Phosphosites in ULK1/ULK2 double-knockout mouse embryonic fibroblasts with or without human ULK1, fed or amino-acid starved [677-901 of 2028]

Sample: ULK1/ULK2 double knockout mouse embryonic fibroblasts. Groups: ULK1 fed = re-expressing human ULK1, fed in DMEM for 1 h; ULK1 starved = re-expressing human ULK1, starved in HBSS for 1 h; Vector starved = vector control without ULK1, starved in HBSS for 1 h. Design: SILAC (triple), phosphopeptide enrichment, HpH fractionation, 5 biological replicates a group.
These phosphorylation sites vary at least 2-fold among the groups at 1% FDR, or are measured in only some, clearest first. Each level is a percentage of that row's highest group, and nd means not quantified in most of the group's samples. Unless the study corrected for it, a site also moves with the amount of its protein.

gene_name,residue,protein_id,protein_name,ULK1 fed,ULK1 starved,Vector starved
Cdk5rap2,S193,Q8K389,CDK5 regulatory subunit-associated protein 2,35,82,100
Lmod1,S12,Q8BVA4,Leiomodin-1,23,35,100
Larp1,T626,Q6ZQ58,La-related protein 1,43,100,95
Fyttd1,S117,Q91Z49,UAP56-interacting factor,100,49,36
Pom121,S349,Q8K3Z9,Nuclear envelope pore membrane protein POM 121,79,100,25
Sorbs3,S669,Q9R1Z8,Vinexin,100,29,36
Sptan1,S1550,P16546,"Spectrin alpha chain, non-erythrocytic 1",100,81,29
Poldip3,S368,Q8BG81,Polymerase delta-interacting protein 3,100,41,42
Stip1,S481,Q60864,Stress-induced-phosphoprotein 1,40,93,100
Foxd2,S369,O35392,Forkhead box protein D2,100,55,27
Golgb1,S1794,E9PVZ8,Golgin B1,95,100,14
Srcap,S1855,A0A087WQ44,Snf2-related CREBBP activator protein,26,100,97
Slc7a6os,S165,Q7TPE5,Probable RNA polymerase II nuclear localization protein SLC7A6OS,95,100,31
Map1b,S2083,P14873,Microtubule-associated protein 1B,45,100,21
Map1b,S1395,P14873,Microtubule-associated protein 1B,34,100,89
Srgap3,S837,Q812A2,SLIT-ROBO Rho GTPase-activating protein 3,100,31,40
Efnb1,S282,P52795,Ephrin-B1,100,72,26
Ppfibp1,S961,Q8C8U0,Liprin-beta-1,100,48,33
Arhgap1,S35,Q5FWK3,Rho GTPase-activating protein 1,48,100,24
Stt3b,S29,Q3TDQ1,Dolichyl-diphosphooligosaccharide--protein glycosyltransferase subunit STT3B,86,100,21
Irs2,S515,P81122,Insulin receptor substrate 2,100,34,25
Spp1,S228,P10923,Osteopontin,100,26,41
Wiz,S1029,O88286,Protein Wiz,100,43,39
Aftph,S284,Q80WT5,Aftiphilin,86,100,23
Tomm70,S108,Q9CZW5,Mitochondrial import receptor subunit TOM70,62,100,18
Heatr3,S649,Q8BQM4,HEAT repeat-containing protein 3,26,49,100
Nab2,S479,Q61127,NGFI-A-binding protein 2,30,39,100
Il6st,S837,Q00560,Interleukin-6 receptor subunit beta,100,59,34
Palm,S87,Q9Z0P4,Paralemmin-1,65,100,18
Dennd2c,S261,Q6P9P8,DENN domain-containing protein 2C,100,36,32
Map1b,S1438,P14873,Microtubule-associated protein 1B,40,100,93
Gsk3a,S21,Q2NL51,Glycogen synthase kinase-3 alpha,100,26,37
Pip4p1,S169,Q3TWL2,"Type 1 phosphatidylinositol 4,5-bisphosphate 4-phosphatase",100,16,13
Ahnak,S3017,E9Q616,AHNAK nucleoprotein,100,61,32
Rtn4,S832,Q99P72,Reticulon-4,57,100,14
Erbin,S840,Q80TH2,Erbin,33,70,100
Eps8,S684,Q08509,Epidermal growth factor receptor kinase substrate 8,100,24,51
Micall1,T477,Q8BGT6,MICAL-like protein 1,30,83,100
Rasal2,S950,E9PW37,RAS protein activator like 2,100,36,31
Uckl1,S56,Q91YL3,Uridine-cytidine kinase-like 1,43,89,100
Rnf185,T106,Q91YT2,E3 ubiquitin-protein ligase RNF185,34,75,100
Ablim1,S789,Q8K4G5,Actin-binding LIM protein 1,43,100,87
Nup214,S930,Q80U93,Nuclear pore complex protein Nup214,39,77,100
Micall2,S832,Q3TN34,MICAL-like protein 2,100,34,38
Map1b,T1945,P14873,Microtubule-associated protein 1B,28,100,96
Slc4a4,S257,O88343,Electrogenic sodium bicarbonate cotransporter 1,100,33,46
Map1b,T1784,P14873,Microtubule-associated protein 1B,23,85,100
Serinc3,S367,Q9QZI9,Serine incorporator 3,72,100,23
Rai14,T295,Q9EP71,Ankycorbin,100,31,38
Ahnak,S5378,E9Q616,AHNAK nucleoprotein,100,80,36
Nup88,T526,Q8CEC0,Nuclear pore complex protein Nup88,40,77,100
Hsp90ab1,S462,P11499,Heat shock protein HSP 90-beta,35,83,100
Fas,S222,P25446,Tumor necrosis factor receptor superfamily member 6,62,100,6
Arhgap32,S587,Q811P8,Rho GTPase-activating protein 32,100,30,29
Prune2,S594,Q52KR3,Protein prune homolog 2,28,81,100
Cast,S165,P51125,Calpastatin,61,100,41
Unc5b,S462,Q8K1S3,Netrin receptor UNC5B,100,79,34
Xkr5,S559,Q5GH66,XK-related protein 5,81,100,32
Gopc,S402,Q8BH60,Golgi-associated PDZ and coiled-coil motif-containing protein,97,100,23
Dap,S3,Q91XC8,Death-associated protein 1,100,25,24
Eif4b,S409,Q8BGD9,Eukaryotic translation initiation factor 4B,100,46,38
Grb10,S96,Q60760,Growth factor receptor-bound protein 10,100,23,20
Irs1,S522,P35569,Insulin receptor substrate 1,100,28,35
Lbr,S192,Q3U9G9,Delta(14)-sterol reductase LBR,85,100,34
Syap1,S42,Q9D5V6,Synapse-associated protein 1,32,73,100
Map1b,S828,P14873,Microtubule-associated protein 1B,39,100,89
Zfp395,S444,E9Q5N9,Zinc finger protein 395,100,30,35
Ppfibp1,S957,Q8C8U0,Liprin-beta-1,100,62,37
Anks1a,S461,P59672,Ankyrin repeat and SAM domain-containing protein 1A,100,37,36
Ppp1r12a,S870,Q9DBR7,Protein phosphatase 1 regulatory subunit 12A,45,62,100
Slc7a2,S24,P18581,Cationic amino acid transporter 2,100,43,23
Lmod1,S135,Q8BVA4,Leiomodin-1,24,40,100
Lrrfip1,T525,Q3UZ39,Leucine-rich repeat flightless-interacting protein 1,40,60,100
Mtfr1l,S220,Q9CWE0,Mitochondrial fission regulator 1-like,83,100,24
Ndrg2,S350,Q9QYG0,Protein NDRG2,100,17,25
Mrgbp,S191,Q9DAT2,MRG/MORF4L-binding protein,28,92,100
Arhgap12,S213,Q8C0D4,Rho GTPase-activating protein 12,37,77,100
Spp1,S289,P10923,Osteopontin,100,32,46
Rps6ka4,T687,Q9Z2B9,Ribosomal protein S6 kinase alpha-4,100,34,39
Mov10,S970,P23249,Putative helicase MOV-10,38,85,100
Arfip1,S44,G5E8V9,Arfaptin-1,47,100,12
Myo9a,S1583,Q8C170,Unconventional myosin-IXa,100,36,39
Kif21b,S1217,Q9QXL1,Kinesin-like protein KIF21B,34,100,87
Crybg1,T960,A0A0G2JG52,Crystallin beta-gamma domain containing 1,33,32,100
Irs1,S999,P35569,Insulin receptor substrate 1,100,38,28
Myo9b,S1302,Q9QY06,Unconventional myosin-IXb,78,100,26
Map1b,S2267,P14873,Microtubule-associated protein 1B,39,100,99
Specc1,S935,Q5SXY1,Cytospin-B,36,100,62
Tnks1bp1,S1316,P58871,182 kDa tankyrase-1-binding protein,82,100,23
Fxr2,S477,Q9WVR4,RNA-binding protein FXR2,37,84,100
Ptbp2,S308,Q91Z31,Polypyrimidine tract-binding protein 2,100,86,37
Ddx3x,S594,Q62167,ATP-dependent RNA helicase DDX3X,100,48,39
Tnks1bp1,S1212,P58871,182 kDa tankyrase-1-binding protein,100,59,31
Wdr62,S33,Q3U3T8,WD repeat-containing protein 62,43,77,100
Hook3,S646,Q8BUK6,Protein Hook homolog 3,97,100,20
Pag1,S247,Q3U1F9,Phosphoprotein associated with glycosphingolipid-enriched microdomains 1,100,70,30
Irf3,S130,P70671,Interferon regulatory factor 3,23,78,100
Map1b,S1373,P14873,Microtubule-associated protein 1B,41,100,92
Gm10036,T47,E9PYL9,60S ribosomal protein L11,39,69,100
Eps15l1,S706,Q60902,Epidermal growth factor receptor substrate 15-like 1,89,100,31
Tor1aip1,T180,Q921T2,Torsin-1A-interacting protein 1,32,100,17
Tcof1,S142,O08784,Treacle protein,33,100,61
Nfil3,S301,O08750,Nuclear factor interleukin-3-regulated protein,100,48,40
Spp1,S271,P10923,Osteopontin,100,28,48
Ctnnd1,S346,P30999,Catenin delta-1,36,69,100
Ldhb,S11,P16125,L-lactate dehydrogenase B chain,100,50,12
Aldh1l2,T213,Q8K009,Mitochondrial 10-formyltetrahydrofolate dehydrogenase,30,100,96
Vamp3,S48,P63024,Vesicle-associated membrane protein 3,86,100,20
Phactr4,T109,Q501J7,Phosphatase and actin regulator 4,33,100,94
Chd4,S1524,Q6PDQ2,Chromodomain-helicase-DNA-binding protein 4,37,91,100
Etv3,S159,Q8R4Z4,ETS translocation variant 3,100,47,35
Mycbp2,S2943,Q7TPH6,E3 ubiquitin-protein ligase MYCBP2,100,42,56
Atad2,S924,Q8CDM1,ATPase family AAA domain-containing protein 2,100,35,39
Ahctf1,S1928,Q8CJF7,Protein ELYS,100,45,36
H1-3,T18,P43277,Histone H1.3,100,30,56
Pggt1b,S12,Q8BUY9,Geranylgeranyl transferase type-1 subunit beta,73,100,13
Nexn,S296,Q7TPW1,Nexilin,41,58,100
Iqsec2,S464,Q5DU25,IQ motif and SEC7 domain-containing protein 2,87,100,28
Srrm2,S1264,Q8BTI8,Serine/arginine repetitive matrix protein 2,44,77,100
Spp1,S283,P10923,Osteopontin,100,38,48
Strn4,S206,P58404,Striatin-4,92,100,41
Cnpy2,S115,Q9QXT0,Protein canopy homolog 2,31,45,100
Ddx3y,S592,Q62095,ATP-dependent RNA helicase DDX3Y,100,48,40
Bsdc1,S310,Q80Y55,BSD domain-containing protein 1,84,100,30
Tns1,S1599,E9Q0S6,Tensin-1,37,46,100
Ift57,S188,Q8BXG3,Intraflagellar transport protein 57 homolog,69,100,28
Dnmt1,S254,P13864,DNA (cytosine-5)-methyltransferase 1,100,46,28
Gorasp2,T222,Q99JX3,Golgi reassembly-stacking protein 2,100,33,45
Prune2,S2306,Q52KR3,Protein prune homolog 2,31,100,40
Shmt2,T420,Q9CZN7,"Serine hydroxymethyltransferase, mitochondrial",32,75,100
Jpt2,S97,Q6PGH2,Jupiter microtubule associated homolog 2,100,25,36
Srrm2,S960,Q8BTI8,Serine/arginine repetitive matrix protein 2,42,100,89
Rabepk,S317,Q8VCH5,Rab9 effector protein with kelch motifs,44,100,16
Ark2n,S145,Q8BH50,Protein ARK2N,100,42,44
Asf1a,S166,Q9CQE6,Histone chaperone ASF1A,39,78,100
Frmd6,S544,Q8C0V9,FERM domain-containing protein 6,46,95,100
Tns2,S941,Q8CGB6,Tensin-2,44,55,100
Eef2k,S365,O08796,Eukaryotic elongation factor 2 kinase,100,34,44
Pbrm1,S39,Q8BSQ9,Protein polybromo-1,100,42,34
Nfe2l2,S400,Q60795,Nuclear factor erythroid 2-related factor 2,100,56,30
Map4,T658,P27546,Microtubule-associated protein 4,43,100,98
Rtn4,S80,Q99P72,Reticulon-4,72,100,7
Tbc1d10a,S18,P58802,TBC1 domain family member 10A,47,81,100
Dusp16,S441,Q6PCP3,Dual specificity phosphatase 16,100,27,25
Dennd2b,S233,Q924W7,DENN domain-containing protein 2B,100,33,36
Esyt1,S314,Q3U7R1,Extended synaptotagmin-1,37,90,100
Trpm7,S824,Q923J1,Transient receptor potential cation channel subfamily M member 7,92,100,32
Orc1,S332,Q9Z1N2,Origin recognition complex subunit 1,100,45,40
Slmap,S148,Q3URD3,Sarcolemmal membrane-associated protein,100,37,43
Nfrkb,S493,Q6PIJ4,Nuclear factor related to kappa-B-binding protein,38,83,100
Pag1,S350,Q3U1F9,Phosphoprotein associated with glycosphingolipid-enriched microdomains 1,100,69,36
Eef2k,S395,O08796,Eukaryotic elongation factor 2 kinase,26,100,73
Psip1,S102,Q99JF8,PC4 and SFRS1-interacting protein,38,83,100
Ranbp2,T2287,Q9ERU9,E3 SUMO-protein ligase RanBP2,32,67,100
Rfx7,S299,F8VPJ6,DNA-binding protein RFX7,35,78,100
Calcoco1,S563,Q8CGU1,Calcium-binding and coiled-coil domain-containing protein 1,34,44,100
Tlk1,S77,Q8C0V0,Serine/threonine-protein kinase tousled-like 1,33,78,100
Kctd17,S198,E0CYQ0,Potassium channel tetramerisation domain containing 17,42,94,100
Ptpn12,T519,P35831,Tyrosine-protein phosphatase non-receptor type 12,41,83,100
Rnf168,S111,Q80XJ2,E3 ubiquitin-protein ligase RNF168,100,35,35
Foxk2,T380,Q3UCQ1,Forkhead box protein K2,100,48,38
Mcm9,S885,Q2KHI9,DNA helicase MCM9,100,32,31
Rrbp1,T119,Q99PL5,Ribosome-binding protein 1,100,40,21
Stmn1,S63,P54227,Stathmin,100,37,29
Cic,S766,Q924A2,Protein capicua homolog,44,76,100
Vcl,S260,Q64727,Vinculin,70,100,12
Ppfia1,S692,B2RXQ2,Ppfia1 protein,100,40,38
Bmpr2,S843,O35607,Bone morphogenetic protein receptor type-2,36,92,100
Rlim,S163,Q9WTV7,E3 ubiquitin-protein ligase RLIM,100,55,42
Larp4,S378,Q8BWW4,La-related protein 4,100,34,31
Map1b,S1649,P14873,Microtubule-associated protein 1B,37,100,74
Nes,S963,Q6P5H2,Nestin,33,92,100
Palm,S108,Q9Z0P4,Paralemmin-1,32,72,100
Tns2,S825,Q8CGB6,Tensin-2,34,62,100
Uri1,S241,Q3TLD5,Unconventional prefoldin RPB5 interactor,44,82,100
Tns2,Y483,Q8CGB6,Tensin-2,43,70,100
Arhgap21,S472,Q6DFV3,Rho GTPase-activating protein 21,36,75,100
Arhgap1,S27,Q5FWK3,Rho GTPase-activating protein 1,74,100,34
Gsk3b,S9,Q9WV60,Glycogen synthase kinase-3 beta,100,37,28
Ahnak,S136,E9Q616,AHNAK nucleoprotein,100,32,39
Mrtfa,S41,Q8K4J6,Myocardin-related transcription factor A,100,33,36
Ahnak,T423,E9Q616,AHNAK nucleoprotein,100,25,30
Spp1,S62,P10923,Osteopontin,100,32,40
Prrc2c,S853,Q3TLH4,Protein PRRC2C,90,100,38
Pds5b,T1121,Q4VA53,Sister chromatid cohesion protein PDS5 homolog B,100,33,39
Rtkn,S520,Q8C6B2,Rhotekin,100,34,42
Utp18,T30,Q5SSI6,U3 small nucleolar RNA-associated protein 18 homolog,100,32,35
Lasp1,T104,Q61792,LIM and SH3 domain protein 1,100,26,51
Copb1,S640,Q9JIF7,Coatomer subunit beta,87,100,13
Ranbp2,S2348,Q9ERU9,E3 SUMO-protein ligase RanBP2,45,92,100
Champ1,S394,Q8K327,Chromosome alignment-maintaining phosphoprotein 1,100,45,38
Ube4b,S1136,Q9ES00,Ubiquitin conjugation factor E4 B,43,100,100
Zc3h11a,S740,Q6NZF1,Zinc finger CCCH domain-containing protein 11A,100,44,39
Gbf1,S233,Q6DFZ1,Golgi-specific brefeldin A-resistance guanine nucleotide exchange factor 1,39,92,100
Ahctf1,S1262,Q8CJF7,Protein ELYS,71,100,27
Q80WR5,S100,Q80WR5,UPF0688 protein C1orf174 homolog,39,75,100
Slc4a4,S245,O88343,Electrogenic sodium bicarbonate cotransporter 1,100,34,38
Phldb1,S687,Q6PDH0,Pleckstrin homology-like domain family B member 1,49,100,40
Tnks1bp1,T238,P58871,182 kDa tankyrase-1-binding protein,45,71,100
Brca1,S686,P48754,Breast cancer type 1 susceptibility protein homolog,100,50,38
Zfyve16,S927,Q80U44,Zinc finger FYVE domain-containing protein 16,100,38,39
Hspd1,S488,P63038,"60 kDa heat shock protein, mitochondrial",59,100,17
Ptpn13,S1738,Q64512,Tyrosine-protein phosphatase non-receptor type 13,100,37,29
Ablim1,S738,Q8K4G5,Actin-binding LIM protein 1,47,100,87
Tmpo,S155,Q61033,"Lamina-associated polypeptide 2, isoforms alpha/zeta",43,83,100
Tns2,S120,Q8CGB6,Tensin-2,36,59,100
Rer1,S6,Q9CQU3,Protein RER1,100,80,34
Gtf2f1,S436,Q3THK3,General transcription factor IIF subunit 1,18,72,100
Ppp1r12a,S422,Q9DBR7,Protein phosphatase 1 regulatory subunit 12A,46,67,100
Tns3,S934,Q5SSZ5,Tensin-3,38,72,100
Foxp2,S590,P58463,Forkhead box protein P2,100,37,73
Vcl,S579,Q64727,Vinculin,80,100,35
Fgfr3,S402,Q61851,Fibroblast growth factor receptor 3,100,42,45
Ahnak,S5303,E9Q616,AHNAK nucleoprotein,94,100,37
Chek1,S280,O35280,Serine/threonine-protein kinase Chk1,100,22,23
Map1b,S2205,P14873,Microtubule-associated protein 1B,35,100,92
Hira,S534,Q61666,Protein HIRA,39,100,99
Map1b,T1277,P14873,Microtubule-associated protein 1B,37,100,84
Pcbp1,S264,P60335,Poly(rC)-binding protein 1,100,48,41
Bod1l,S236,E9Q6J5,Biorientation of chromosomes in cell division protein 1-like 1,100,30,30
Rpl30,S107,P62889,Large ribosomal subunit protein eL30,92,100,20
Erc1,S191,Q99MI1,ELKS/Rab6-interacting/CAST family member 1,41,74,100
Zmynd8,S429,A2A484,"Zinc finger, MYND-type containing 8",100,57,41
Osbpl9,S324,A2A8Z1,Oxysterol-binding protein-related protein 9,60,100,16
Junb,S256,P09450,Transcription factor JunB,100,43,38